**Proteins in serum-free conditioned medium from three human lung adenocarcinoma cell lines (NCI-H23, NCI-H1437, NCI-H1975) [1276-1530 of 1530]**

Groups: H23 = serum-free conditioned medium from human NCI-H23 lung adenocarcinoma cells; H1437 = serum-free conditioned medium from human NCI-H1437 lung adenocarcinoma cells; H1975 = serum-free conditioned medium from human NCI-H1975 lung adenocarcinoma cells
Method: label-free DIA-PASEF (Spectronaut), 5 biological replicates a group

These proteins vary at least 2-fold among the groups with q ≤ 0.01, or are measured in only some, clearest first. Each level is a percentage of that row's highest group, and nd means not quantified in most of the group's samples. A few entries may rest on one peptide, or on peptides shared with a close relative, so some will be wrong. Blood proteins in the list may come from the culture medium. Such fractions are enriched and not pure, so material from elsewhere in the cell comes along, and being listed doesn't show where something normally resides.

SEC22B (Vesicle-trafficking protein SEC22b) [O75396] [H23 = 100, H1437 = 53, H1975 = 46]
ST3GAL1 (CMP-N-acetylneuraminate-beta-galactosamide-alpha-2,3-sialyltransferase 1) [Q11201] [H23 = nd, H1437 = 100, H1975 = 41]
CTTNBP2NL (CTTNBP2 N-terminal-like protein) [Q9P2B4] [H23 = 100, H1437 = 43, H1975 = 36]
PPP1R8 (Nuclear inhibitor of protein phosphatase 1) [Q12972] [H23 = 100, H1437 = 47, H1975 = 48]
ANXA5 (Annexin A5) [P08758] [H23 = 100, H1437 = 42, H1975 = 62]
TINAGL1 (Tubulointerstitial nephritis antigen-like) [Q9GZM7] [H23 = nd, H1437 = 47, H1975 = 100]
PRKCD (Protein kinase C delta type) [Q05655] [H23 = 35, H1437 = 63, H1975 = 100]
TALDO1 (Transaldolase) [P37837] [H23 = 45, H1437 = 100, H1975 = 48]
GTF2E1 (General transcription factor IIE subunit 1) [P29083] [H23 = 100, H1437 = 46, H1975 = 59]
GIPC1 (PDZ domain-containing protein GIPC1) [O14908] [H23 = 49, H1437 = 84, H1975 = 100]
UBAP2L (Ubiquitin-associated protein 2-like) [Q14157] [H23 = 99, H1437 = 100, H1975 = 50]
ERBIN (Erbin) [Q96RT1] [H23 = 43, H1437 = 56, H1975 = 100]
ALDH3A2 (Aldehyde dehydrogenase family 3 member A2) [P51648] [H23 = 39, H1437 = 100, H1975 = 35]
TMSB4X (Thymosin beta-4) [P62328] [H23 = 47, H1437 = 71, H1975 = 100]
MCCC2 (Methylcrotonoyl-CoA carboxylase beta chain, mitochondrial) [Q9HCC0] [H23 = 43, H1437 = 82, H1975 = 100]
VPS25 (Vacuolar protein-sorting-associated protein 25) [Q9BRG1] [H23 = 100, H1437 = 70, H1975 = 44]
PTPA (Serine/threonine-protein phosphatase 2A activator) [Q15257] [H23 = 75, H1437 = 50, H1975 = 100]
PPT1 (Palmitoyl-protein thioesterase 1) [P50897] [H23 = 36, H1437 = 100, H1975 = 42]
FAM120A (Constitutive coactivator of PPAR-gamma-like protein 1) [Q9NZB2] [H23 = 48, H1437 = 100, H1975 = 88]
RASA1 (Ras GTPase-activating protein 1) [P20936] [H23 = 37, H1437 = 46, H1975 = 100]
DR1 (Protein Dr1) [Q01658] [H23 = 100, H1437 = 66, H1975 = 38]
PCYT1A (Choline-phosphate cytidylyltransferase A) [P49585] [H23 = 39, H1437 = 55, H1975 = 100]
PKIG (cAMP-dependent protein kinase inhibitor gamma) [Q9Y2B9] [H23 = 100, H1437 = nd, H1975 = 43]
AGT (Angiotensinogen) [P01019] [H23 = nd, H1437 = 29, H1975 = 100]
SHMT1 (Serine hydroxymethyltransferase, cytosolic) [P34896] [H23 = 67, H1437 = 46, H1975 = 100]
RAD23B (UV excision repair protein RAD23 homolog B) [P54727] [H23 = 48, H1437 = 83, H1975 = 100]
DUT (Deoxyuridine 5'-triphosphate nucleotidohydrolase, mitochondrial) [P33316] [H23 = 46, H1437 = 100, H1975 = 69]
RAE1 (mRNA export factor RAE1) [P78406] [H23 = 100, H1437 = 46, H1975 = 59]
TSC22D2 (TSC22 domain family protein 2) [O75157] [H23 = 44, H1437 = 55, H1975 = 100]
TPM4 (Tropomyosin alpha-4 chain) [P67936] [H23 = 97, H1437 = 49, H1975 = 100]
TXNDC5 (Thioredoxin domain-containing protein 5) [Q8NBS9] [H23 = 56, H1437 = 100, H1975 = 49]
NT5C (5'(3')-deoxyribonucleotidase, cytosolic type) [Q8TCD5] [H23 = 40, H1437 = 100, H1975 = 44]
TATDN1 (Deoxyribonuclease TATDN1) [Q6P1N9] [H23 = 72, H1437 = 100, H1975 = 42]
TXNDC9 (Thioredoxin domain-containing protein 9) [O14530] [H23 = 100, H1437 = 55, H1975 = 45]
DPH2 (2-(3-amino-3-carboxypropyl)histidine synthase subunit 2) [Q9BQC3] [H23 = 100, H1437 = 40, H1975 = 83]
ERP29 (Endoplasmic reticulum resident protein 29) [P30040] [H23 = 78, H1437 = 100, H1975 = 40]
PRRC2A (Protein PRRC2A) [P48634] [H23 = 100, H1437 = 39, H1975 = 61]
DNAJA2 (DnaJ homolog subfamily A member 2) [O60884] [H23 = 48, H1437 = 100, H1975 = 61]
MARS1 (Methionine--tRNA ligase, cytoplasmic) [P56192] [H23 = 100, H1437 = 65, H1975 = 40]
PIH1D1 (PIH1 domain-containing protein 1) [Q9NWS0] [H23 = 100, H1437 = 52, H1975 = 44]
PWP1 (Periodic tryptophan protein 1 homolog) [Q13610] [H23 = 100, H1437 = 48, H1975 = 60]
THOC5 (THO complex subunit 5) [Q13769] [H23 = 100, H1437 = 68, H1975 = 42]
CBX1 (Chromobox protein homolog 1) [P83916] [H23 = 100, H1437 = 44, H1975 = 71]
ERCC6L (DNA excision repair protein ERCC-6-like) [Q2NKX8] [H23 = 100, H1437 = 42, H1975 = 51]
MYBBP1A (Myb-binding protein 1A) [Q9BQG0] [H23 = 100, H1437 = 43, H1975 = 48]
HTRA4 (Serine protease HTRA4) [P83105] [H23 = 71, H1437 = 100, H1975 = 37]
PYGB (Glycogen phosphorylase, brain form) [P11216] [H23 = 44, H1437 = 66, H1975 = 100]
MLPH (Melanophilin) [Q9BV36] [H23 = nd, H1437 = 100, H1975 = 38]
NOL3 (Nucleolar protein 3) [O60936] [H23 = 50, H1437 = 100, H1975 = 47]
FMR1 (Fragile X messenger ribonucleoprotein 1) [Q06787] [H23 = 67, H1437 = 100, H1975 = 38]
UBXN1 (UBX domain-containing protein 1) [Q04323] [H23 = 100, H1437 = 44, H1975 = 60]
VRK1 (Serine/threonine-protein kinase VRK1) [Q99986] [H23 = 48, H1437 = 82, H1975 = 100]
PGP (Glycerol-3-phosphate phosphatase) [A6NDG6] [H23 = 50, H1437 = 93, H1975 = 100]
VPS29 (Vacuolar protein sorting-associated protein 29) [Q9UBQ0] [H23 = 44, H1437 = 100, H1975 = 64]
MILR1 (Allergin-1) [Q7Z6M3] [H23 = nd, H1437 = 100, H1975 = 40]
PSG3 (Pregnancy-specific beta-1-glycoprotein 3) [Q16557] [H23 = nd, H1437 = 32, H1975 = 100]
MBP (Myelin basic protein) [P02686] [H23 = 38, H1437 = nd, H1975 = 100]
ACO2 (Aconitate hydratase, mitochondrial) [Q99798] [H23 = 43, H1437 = 81, H1975 = 100]
MIF (Macrophage migration inhibitory factor) [P14174] [H23 = 41, H1437 = 61, H1975 = 100]
DVL2 (Segment polarity protein dishevelled homolog DVL-2) [O14641] [H23 = 97, H1437 = 44, H1975 = 100]
CGN (Cingulin) [Q9P2M7] [H23 = 48, H1437 = 82, H1975 = 100]
CHMP4A (Charged multivesicular body protein 4a) [Q9BY43] [H23 = 89, H1437 = 100, H1975 = 49]
RPL28 (Large ribosomal subunit protein eL28) [P46779] [H23 = 39, H1437 = 100, H1975 = 44]
AASDHPPT (L-aminoadipate-semialdehyde dehydrogenase-phosphopantetheinyl transferase) [Q9NRN7] [H23 = 95, H1437 = 100, H1975 = 45]
AQR (RNA helicase aquarius) [O60306] [H23 = 100, H1437 = 49, H1975 = 57]
CRYL1 (Lambda-crystallin homolog) [Q9Y2S2] [H23 = nd, H1437 = 100, H1975 = 40]
MRRF (Ribosome-recycling factor, mitochondrial) [Q96E11] [H23 = 45, H1437 = 100, H1975 = 80]
XPO5 (Exportin-5) [Q9HAV4] [H23 = 100, H1437 = 50, H1975 = 81]
LZTFL1 (Leucine zipper transcription factor-like protein 1) [Q9NQ48] [H23 = 100, H1437 = 48, H1975 = 77]
SF3B4 (Splicing factor 3B subunit 4) [Q15427] [H23 = 100, H1437 = 63, H1975 = 44]
NUDCD3 (NudC domain-containing protein 3) [Q8IVD9] [H23 = 58, H1437 = 48, H1975 = 100]
TTC27 (Tetratricopeptide repeat protein 27) [Q6P3X3] [H23 = 90, H1437 = 43, H1975 = 100]
NAXE (NAD(P)H-hydrate epimerase) [Q8NCW5] [H23 = 100, H1437 = 38, H1975 = 48]
PICALM (Phosphatidylinositol-binding clathrin assembly protein) [Q13492] [H23 = 62, H1437 = 100, H1975 = 47]
RRBP1 (Ribosome-binding protein 1) [Q9P2E9] [H23 = 46, H1437 = 49, H1975 = 100]
PABPN1 (Polyadenylate-binding protein 2) [Q86U42] [H23 = 85, H1437 = 39, H1975 = 100]
YTHDF2 (YTH domain-containing family protein 2) [Q9Y5A9] [H23 = 100, H1437 = 59, H1975 = 41]
API5 (Apoptosis inhibitor 5) [Q9BZZ5] [H23 = 100, H1437 = 54, H1975 = 48]
CHURC1 (Protein Churchill) [Q8WUH1] [H23 = 100, H1437 = 43, H1975 = 44]
OSGEP (tRNA N6-adenosine threonylcarbamoyltransferase) [Q9NPF4] [H23 = 78, H1437 = 50, H1975 = 100]
AP2M1 (AP-2 complex subunit mu) [Q96CW1] [H23 = 48, H1437 = 94, H1975 = 100]
NCBP3 (Nuclear cap-binding protein subunit 3) [Q53F19] [H23 = 100, H1437 = 48, H1975 = 56]
HABP2 (Factor VII-activating protease) [Q14520] [H23 = 86, H1437 = 100, H1975 = 41]
COBL (Protein cordon-bleu) [O75128] [H23 = nd, H1437 = 41, H1975 = 100]
HNRNPA0 (Heterogeneous nuclear ribonucleoprotein A0) [Q13151] [H23 = 100, H1437 = 80, H1975 = 39]
MYO7B (Unconventional myosin-VIIb) [Q6PIF6] [H23 = 40, H1437 = 63, H1975 = 100]
ACSS2 (Acetyl-coenzyme A synthetase, cytoplasmic) [Q9NR19] [H23 = 46, H1437 = 100, H1975 = 83]
MSRA (Mitochondrial peptide methionine sulfoxide reductase) [Q9UJ68] [H23 = 100, H1437 = 65, H1975 = 43]
PIP5K1A (Phosphatidylinositol 4-phosphate 5-kinase type-1 alpha) [Q99755] [H23 = 100, H1437 = 63, H1975 = 44]
STK39 (STE20/SPS1-related proline-alanine-rich protein kinase) [Q9UEW8] [H23 = 45, H1437 = 70, H1975 = 100]
SMU1 (WD40 repeat-containing protein SMU1) [Q2TAY7] [H23 = 100, H1437 = 49, H1975 = 66]
DUS2 (tRNA-dihydrouridine(20) synthase [NAD(P)+]-like) [Q9NX74] [H23 = 44, H1437 = 100, H1975 = 54]
RPS6KA3 (Ribosomal protein S6 kinase alpha-3) [P51812] [H23 = 45, H1437 = 91, H1975 = 100]
CDC34 (Ubiquitin-conjugating enzyme E2 R1) [P49427] [H23 = 100, H1437 = 69, H1975 = 45]
ATIC (Bifunctional purine biosynthesis protein ATIC) [P31939] [H23 = 100, H1437 = 49, H1975 = 48]
TJAP1 (Tight junction-associated protein 1) [Q5JTD0] [H23 = 100, H1437 = nd, H1975 = 41]
NASP (Nuclear autoantigenic sperm protein) [P49321] [H23 = 100, H1437 = 46, H1975 = 80]
GCNT1 (Beta-1,3-galactosyl-O-glycosyl-glycoprotein beta-1,6-N-acetylglucosaminyltransferase) [Q02742] [H23 = 40, H1437 = nd, H1975 = 100]
GBE1 (1,4-alpha-glucan-branching enzyme) [Q04446] [H23 = 53, H1437 = 50, H1975 = 100]
COA4 (Cytochrome c oxidase assembly factor 4 homolog, mitochondrial) [Q9NYJ1] [H23 = 100, H1437 = 54, H1975 = 40]
BCLAF1 (Bcl-2-associated transcription factor 1) [Q9NYF8] [H23 = 100, H1437 = 42, H1975 = 72]
ILF3 (Interleukin enhancer-binding factor 3) [Q12906] [H23 = 100, H1437 = 50, H1975 = 51]
BAG5 (BAG family molecular chaperone regulator 5) [Q9UL15] [H23 = 44, H1437 = 77, H1975 = 100]
NFKB2 (Nuclear factor NF-kappa-B p100 subunit) [Q00653] [H23 = 100, H1437 = 42, H1975 = 75]
PAK1 (Serine/threonine-protein kinase PAK 1) [Q13153] [H23 = 71, H1437 = 48, H1975 = 100]
DNAJC21 (DnaJ homolog subfamily C member 21) [Q5F1R6] [H23 = 100, H1437 = 53, H1975 = 42]
URI1 (Unconventional prefoldin RPB5 interactor 1) [O94763] [H23 = 100, H1437 = 48, H1975 = 58]
USP39 (Ubiquitin carboxyl-terminal hydrolase 39) [Q53GS9] [H23 = 100, H1437 = 52, H1975 = 46]
SRRM2 (Serine/arginine repetitive matrix protein 2) [Q9UQ35] [H23 = 100, H1437 = 47, H1975 = 69]
UQCR10 (Cytochrome b-c1 complex subunit 9) [Q9UDW1] [H23 = nd, H1437 = 100, H1975 = 42]
Mgu (Uroporphyrinogen-III synthase) [P10746] [H23 = 42, H1437 = 100, H1975 = 65]
CSNK1D (Casein kinase I isoform delta) [P48730] [H23 = 49, H1437 = 100, H1975 = 63]
ABCB6 (ATP-binding cassette sub-family B member 6) [Q9NP58] [H23 = 47, H1437 = 70, H1975 = 100]
GORASP2 (Golgi reassembly-stacking protein 2) [Q9H8Y8] [H23 = 86, H1437 = 100, H1975 = 46]
DDX42 (ATP-dependent RNA helicase DDX42) [Q86XP3] [H23 = 100, H1437 = 48, H1975 = 52]
POLR2G (DNA-directed RNA polymerase II subunit RPB7) [P62487] [H23 = 100, H1437 = 50, H1975 = 42]
LRRC40 (Leucine-rich repeat-containing protein 40) [Q9H9A6] [H23 = 100, H1437 = 53, H1975 = 43]
AIDA (Axin interactor, dorsalization-associated protein) [Q96BJ3] [H23 = 82, H1437 = 47, H1975 = 100]
CYCS (Cytochrome c) [P99999] [H23 = 100, H1437 = 41, H1975 = 70]
EIF1AD (Probable RNA-binding protein EIF1AD) [Q8N9N8] [H23 = 100, H1437 = 51, H1975 = 45]
RHEB (GTP-binding protein Rheb) [Q15382] [H23 = 49, H1437 = 75, H1975 = 100]
KIF15 (Kinesin-like protein KIF15) [Q9NS87] [H23 = 46, H1437 = 58, H1975 = 100]
GNAS (Guanine nucleotide-binding protein G(s) subunit alpha isoforms short) [P63092] [H23 = 67, H1437 = 50, H1975 = 100]
GTF2I (General transcription factor II-I) [P78347] [H23 = 51, H1437 = 48, H1975 = 100]
MAP1S (Microtubule-associated protein 1S) [Q66K74] [H23 = 100, H1437 = 48, H1975 = 50]
KRT7 (Keratin, type II cytoskeletal 7) [P08729] [H23 = 42, H1437 = 65, H1975 = 100]
ASMTL (Probable bifunctional dTTP/UTP pyrophosphatase/methyltransferase protein) [O95671] [H23 = 80, H1437 = 49, H1975 = 100]
ARSA (Arylsulfatase A) [P15289] [H23 = 43, H1437 = 100, H1975 = 97]
SRP14 (Signal recognition particle 14 kDa protein) [P37108] [H23 = 100, H1437 = 55, H1975 = 45]
SP100 (Nuclear autoantigen Sp-100) [P23497] [H23 = nd, H1437 = 49, H1975 = 100]
AK3 (GTP:AMP phosphotransferase AK3, mitochondrial) [Q9UIJ7] [H23 = 51, H1437 = 100, H1975 = 45]
RNF114 (E3 ubiquitin-protein ligase RNF114) [Q9Y508] [H23 = 100, H1437 = 44, H1975 = 48]
CIB1 (Calcium and integrin-binding protein 1) [Q99828] [H23 = nd, H1437 = 100, H1975 = 45]
CIP2A (Protein CIP2A) [Q8TCG1] [H23 = 95, H1437 = 46, H1975 = 100]
PLCG1 (1-phosphatidylinositol 4,5-bisphosphate phosphodiesterase gamma-1) [P19174] [H23 = 100, H1437 = 57, H1975 = 48]
NUP153 (Nuclear pore complex protein Nup153) [P49790] [H23 = 100, H1437 = 54, H1975 = 45]
POP1 (Ribonucleases P/MRP protein subunit POP1) [Q99575] [H23 = 43, H1437 = 60, H1975 = 100]
ATG7 (Ubiquitin-like modifier-activating enzyme ATG7) [O95352] [H23 = 75, H1437 = 44, H1975 = 100]
FIP1L1 (Pre-mRNA 3'-end-processing factor FIP1) [Q6UN15] [H23 = 100, H1437 = 49, H1975 = 62]
MAVS (Mitochondrial antiviral-signaling protein) [Q7Z434] [H23 = 49, H1437 = 59, H1975 = 100]
CD46 (Membrane cofactor protein) [P15529] [H23 = 49, H1437 = 73, H1975 = 100]
RAB14 (Ras-related protein Rab-14) [P61106] [H23 = 44, H1437 = 100, H1975 = 61]
HOMER3 (Homer protein homolog 3) [Q9NSC5] [H23 = 47, H1437 = 52, H1975 = 100]
TRAFD1 (TRAF-type zinc finger domain-containing protein 1) [O14545] [H23 = 44, H1437 = 83, H1975 = 100]
RBPJ (Recombining binding protein suppressor of hairless) [Q06330] [H23 = 100, H1437 = 46, H1975 = 48]
C11orf68 (UPF0696 protein C11orf68) [Q9H3H3] [H23 = 70, H1437 = 49, H1975 = 100]
THUMPD3 (tRNA (guanine(6)-N(2))-methyltransferase THUMP3) [Q9BV44] [H23 = 49, H1437 = 54, H1975 = 100]
SNRPB2 (U2 small nuclear ribonucleoprotein B'') [P08579] [H23 = 100, H1437 = 46, H1975 = 62]
DRG1 (Developmentally-regulated GTP-binding protein 1) [Q9Y295] [H23 = 82, H1437 = 100, H1975 = 46]
POLR2A (DNA-directed RNA polymerase II subunit RPB1) [P24928] [H23 = 100, H1437 = 45, H1975 = 53]
WRNIP1 (ATPase WRNIP1) [Q96S55] [H23 = 100, H1437 = 46, H1975 = 49]
RXYLT1 (Ribitol-5-phosphate xylosyltransferase 1) [Q9Y2B1] [H23 = 46, H1437 = 100, H1975 = 47]
RPL35A (Large ribosomal subunit protein eL33) [P18077] [H23 = 46, H1437 = 100, H1975 = 75]
SUPT6H (Transcription elongation factor SPT6) [Q7KZ85] [H23 = 100, H1437 = 45, H1975 = 72]
TFRC (Transferrin receptor protein 1) [P02786] [H23 = 47, H1437 = 100, H1975 = 66]
HINT2 (Adenosine 5'-monophosphoramidase HINT2) [Q9BX68] [H23 = 100, H1437 = 84, H1975 = 47]
RBX1 (E3 ubiquitin-protein ligase RBX1) [P62877] [H23 = 100, H1437 = 59, H1975 = 48]
PRDX5 (Peroxiredoxin-5, mitochondrial) [P30044] [H23 = 100, H1437 = 49, H1975 = 93]
NCL (Nucleolin) [P19338] [H23 = 100, H1437 = 46, H1975 = 47]
ESD (S-formylglutathione hydrolase) [P10768] [H23 = 75, H1437 = 100, H1975 = 48]
CNP (2',3'-cyclic-nucleotide 3'-phosphodiesterase) [P09543] [H23 = 45, H1437 = 62, H1975 = 100]
MYOF (Myoferlin) [Q9NZM1] [H23 = 56, H1437 = 49, H1975 = 100]
HAT1 (Histone acetyltransferase type B catalytic subunit) [O14929] [H23 = 100, H1437 = 67, H1975 = 48]
PQBP1 (Polyglutamine-binding protein 1) [O60828] [H23 = 100, H1437 = 47, H1975 = 57]
TNFAIP2 (Tumor necrosis factor alpha-induced protein 2) [Q03169] [H23 = nd, H1437 = 50, H1975 = 100]
MYO6 (Unconventional myosin-VI) [Q9UM54] [H23 = 48, H1437 = 84, H1975 = 100]
CRELD2 (Protein disulfide isomerase CRELD2) [Q6UXH1] [H23 = 47, H1437 = 100, H1975 = 54]
KDM2A (Lysine-specific demethylase 2A) [Q9Y2K7] [H23 = 100, H1437 = 47, H1975 = 61]
RAB11FIP1 (Rab11 family-interacting protein 1) [Q6WKZ4] [H23 = 47, H1437 = 63, H1975 = 100]
EIF2B2 (Translation initiation factor eIF2B subunit beta) [P49770] [H23 = 47, H1437 = 100, H1975 = 89]
SMYD5 (Protein-lysine N-trimethyltransferase SMYD5) [Q6GMV2] [H23 = 100, H1437 = 49, H1975 = 61]
LSM4 (U6 snRNA-associated Sm-like protein LSm4) [Q9Y4Z0] [H23 = 100, H1437 = 48, H1975 = 53]
ATP2B1 (Plasma membrane calcium-transporting ATPase 1) [P20020] [H23 = 49, H1437 = 100, H1975 = 52]
CLIP2 (CAP-Gly domain-containing linker protein 2) [Q9UDT6] [H23 = 49, H1437 = 63, H1975 = 100]
PRKACA (cAMP-dependent protein kinase catalytic subunit alpha) [P17612] [H23 = 87, H1437 = 49, H1975 = 100]
PPP2R5E (Serine/threonine-protein phosphatase 2A 56 kDa regulatory subunit epsilon isoform) [Q16537] [H23 = 100, H1437 = 48, H1975 = 75]
CTPS2 (CTP synthase 2) [Q9NRF8] [H23 = 54, H1437 = 100, H1975 = 50]
MYL9 (Myosin regulatory light polypeptide 9) [P24844] [H23 = 30, H1437 = nd, H1975 = 100]
ITSN1 (Intersectin-1) [Q15811] [H23 = 100, H1437 = 82, H1975 = 49]
YY1 (Transcriptional repressor protein YY1) [P25490] [H23 = 49, H1437 = 92, H1975 = 100]
SEPTIN6 (Septin-6) [Q14141] [H23 = 49, H1437 = 49, H1975 = 100]
VPS4B (Vacuolar protein sorting-associated protein 4B) [O75351] [H23 = 81, H1437 = 49, H1975 = 100]
PSMG2 (Proteasome assembly chaperone 2) [Q969U7] [H23 = 100, H1437 = 72, H1975 = 50]
PML (Protein PML) [P29590] [H23 = 50, H1437 = 69, H1975 = 100]
RABL6 (Rab-like protein 6) [Q3YEC7] [H23 = 62, H1437 = 100, H1975 = 50]
COL6A2 (Collagen alpha-2(VI) chain) [P12110] [H23 = 31, H1437 = nd, H1975 = 100]
B3GNT7 (UDP-GlcNAc:betaGal beta-1,3-N-acetylglucosaminyltransferase 7) [Q8NFL0] [H23 = nd, H1437 = 51, H1975 = 100]
AP1M2 (AP-1 complex subunit mu-2) [Q9Y6Q5] [H23 = nd, H1437 = 100, H1975 = 51]
FGFBP1 (Fibroblast growth factor-binding protein 1) [Q14512] [H23 = nd, H1437 = 52, H1975 = 100]
PROM2 (Prominin-2) [Q8N271] [H23 = nd, H1437 = 100, H1975 = 57]
TIMP4 (Metalloproteinase inhibitor 4) [Q99727] [H23 = nd, H1437 = 61, H1975 = 100]
OXCT1 (Succinyl-CoA:3-ketoacid coenzyme A transferase 1, mitochondrial) [P55809] [H23 = 100, H1437 = nd, H1975 = 69]
RTBDN (Retbindin) [Q9BSG5] [H23 = 100, H1437 = nd, H1975 = 59]
RNASE1 (Ribonuclease pancreatic) [P07998] [H23 = nd, H1437 = 65, H1975 = 100]
H3-7 (Histone H3-7) [Q5TEC6] [H23 = nd, H1437 = 100, H1975 = 67]
CLDN1 (Claudin-1) [O95832] [H23 = 68, H1437 = 100, H1975 = nd]
ESRP1 (Epithelial splicing regulatory protein 1) [Q6NXG1] [H23 = nd, H1437 = 100, H1975 = 68]
SEMA3B (Semaphorin-3B) [Q13214] [H23 = nd, H1437 = 100, H1975 = 78]
RTN4RL1 (Reticulon-4 receptor-like 1) [Q86UN2] [H23 = nd, H1437 = 76, H1975 = 100]
EPHA1 (Ephrin type-A receptor 1) [P21709] [H23 = nd, H1437 = 100, H1975 = 81]
QPCT (Glutaminyl-peptide cyclotransferase) [Q16769] [H23 = 100, H1437 = 83, H1975 = nd]
SOD3 (Extracellular superoxide dismutase [Cu-Zn]) [P08294] [H23 = nd, H1437 = 94, H1975 = 100]
CX3CL1 (Fractalkine) [P78423] [H23 = nd, H1437 = nd, H1975 = 100]
ADAM8 (Disintegrin and metalloproteinase domain-containing protein 8) [P78325] [H23 = nd, H1437 = 100, H1975 = nd]
FBP2 (Fructose-1,6-bisphosphatase isozyme 2) [O00757] [H23 = nd, H1437 = 100, H1975 = nd]
ZNF114 (Zinc finger protein 114) [Q8NC26] [H23 = nd, H1437 = nd, H1975 = 100]
IL1RL1 (Interleukin-1 receptor-like 1) [Q01638] [H23 = nd, H1437 = nd, H1975 = 100]
DNAJC15 (DnaJ homolog subfamily C member 15) [Q9Y5T4] [H23 = nd, H1437 = 100, H1975 = nd]
TNFSF13 (Tumor necrosis factor ligand superfamily member 13) [O75888] [H23 = nd, H1437 = 100, H1975 = nd]
PRR15 (Proline-rich protein 15) [Q8IV56] [H23 = nd, H1437 = 100, H1975 = nd]
RDH10 (Retinol dehydrogenase 10) [Q8IZV5] [H23 = nd, H1437 = 100, H1975 = nd]
CSF1R (Macrophage colony-stimulating factor 1 receptor) [P07333] [H23 = nd, H1437 = nd, H1975 = 100]
GSTM1 (Glutathione S-transferase Mu 1) [P09488] [H23 = nd, H1437 = 100, H1975 = nd]
ZG16 (Zymogen granule membrane protein 16) [O60844] [H23 = nd, H1437 = 100, H1975 = nd]
CT45A8/CT45A9/CT45A2 (Cancer/testis antigen family 45 member A8) [P0DMV1] [H23 = nd, H1437 = nd, H1975 = 100]
ALPP (Alkaline phosphatase, placental type) [P05187] [H23 = nd, H1437 = 100, H1975 = nd]
TRIM29 (Tripartite motif-containing protein 29) [Q14134] [H23 = nd, H1437 = 100, H1975 = nd]
IL1R2 (Interleukin-1 receptor type 2) [P27930] [H23 = nd, H1437 = 100, H1975 = nd]
RSPO3 (R-spondin-3) [Q9BXY4] [H23 = nd, H1437 = 100, H1975 = nd]
SULT1A3/SULT1A4 (Sulfotransferase 1A3) [P0DMM9] [H23 = nd, H1437 = 100, H1975 = nd]
DPM3 (Dolichol-phosphate mannosyltransferase subunit 3) [Q9P2X0] [H23 = nd, H1437 = 100, H1975 = nd]
KLK8 (Kallikrein-8) [O60259] [H23 = nd, H1437 = 100, H1975 = nd]
INHA (Inhibin alpha chain) [P05111] [H23 = nd, H1437 = 100, H1975 = nd]
PI3 (Elafin) [P19957] [H23 = nd, H1437 = 100, H1975 = nd]
FXYD3 (FXYD domain-containing ion transport regulator 3) [Q14802] [H23 = nd, H1437 = 100, H1975 = nd]
OAS1 (2'-5'-oligoadenylate synthase 1) [P00973] [H23 = nd, H1437 = 100, H1975 = nd]
ZG16B (Pancreatic adenocarcinoma up-regulated factor) [Q96DA0] [H23 = nd, H1437 = 100, H1975 = nd]
CA9 (Carbonic anhydrase 9) [Q16790] [H23 = nd, H1437 = 100, H1975 = nd]
HHIPL2 (HHIP-like protein 2) [Q6UWX4] [H23 = nd, H1437 = 100, H1975 = nd]
PSG4 (Pregnancy-specific beta-1-glycoprotein 4) [Q00888] [H23 = nd, H1437 = nd, H1975 = 100]
SULT1A1 (Sulfotransferase 1A1) [P50225] [H23 = nd, H1437 = 100, H1975 = nd]
INSL4 (Early placenta insulin-like peptide) [Q14641] [H23 = nd, H1437 = 100, H1975 = nd]
CEACAM6 (Cell adhesion molecule CEACAM6) [P40199] [H23 = nd, H1437 = 100, H1975 = nd]
KIAA0319 (Dyslexia-associated protein KIAA0319) [Q5VV43] [H23 = nd, H1437 = 100, H1975 = nd]
FSD1 (Fibronectin type III and SPRY domain-containing protein 1) [Q9BTV5] [H23 = 100, H1437 = nd, H1975 = nd]
IGF2 (Insulin-like growth factor 2) [P01344] [H23 = 100, H1437 = nd, H1975 = nd]
LRP12 (Low-density lipoprotein receptor-related protein 12) [Q9Y561] [H23 = nd, H1437 = 100, H1975 = nd]
GGT3P/GGT1/GGT2P (Putative glutathione hydrolase 3 proenzyme) [A6NGU5] [H23 = nd, H1437 = nd, H1975 = 100]
GPNMB (Transmembrane glycoprotein NMB) [Q14956] [H23 = nd, H1437 = nd, H1975 = 100]
PCSK6 (Proprotein convertase subtilisin/kexin type 6) [P29122] [H23 = nd, H1437 = 100, H1975 = nd]
CCL2 (C-C motif chemokine 2) [P13500] [H23 = 100, H1437 = nd, H1975 = nd]
SPATA31F1 (Protein SPATA31F1) [Q6ZU69] [H23 = nd, H1437 = 100, H1975 = nd]
XYLT1 (Xylosyltransferase 1) [Q86Y38] [H23 = nd, H1437 = 100, H1975 = nd]
IL11 (Interleukin-11) [P20809] [H23 = nd, H1437 = nd, H1975 = 100]
PSG5 (Pregnancy-specific beta-1-glycoprotein 5) [Q15238] [H23 = nd, H1437 = nd, H1975 = 100]
JAM3 (Junctional adhesion molecule C) [Q9BX67] [H23 = 100, H1437 = nd, H1975 = nd]
GNA15 (Guanine nucleotide-binding protein subunit alpha-15) [P30679] [H23 = nd, H1437 = nd, H1975 = 100]
TNFRSF11B (Tumor necrosis factor receptor superfamily member 11B) [O00300] [H23 = 100, H1437 = nd, H1975 = nd]
TFF3 (Trefoil factor 3) [Q07654] [H23 = nd, H1437 = 100, H1975 = nd]
ZNF722/ZNF320/ZNF729/… (Zinc finger protein 722) [A0A1W2PQL4] [H23 = nd, H1437 = nd, H1975 = 100]
SLC22A4 (Solute carrier family 22 member 4) [Q9H015] [H23 = nd, H1437 = 100, H1975 = nd]
IFIT3 (Interferon-induced protein with tetratricopeptide repeats 3) [O14879] [H23 = nd, H1437 = nd, H1975 = 100]
DHRS2 (Dehydrogenase/reductase SDR family member 2, mitochondrial) [Q13268] [H23 = nd, H1437 = nd, H1975 = 100]
CFI (Complement factor I) [P05156] [H23 = nd, H1437 = nd, H1975 = 100]
HSPB6 (Heat shock protein beta-6) [O14558] [H23 = nd, H1437 = nd, H1975 = 100]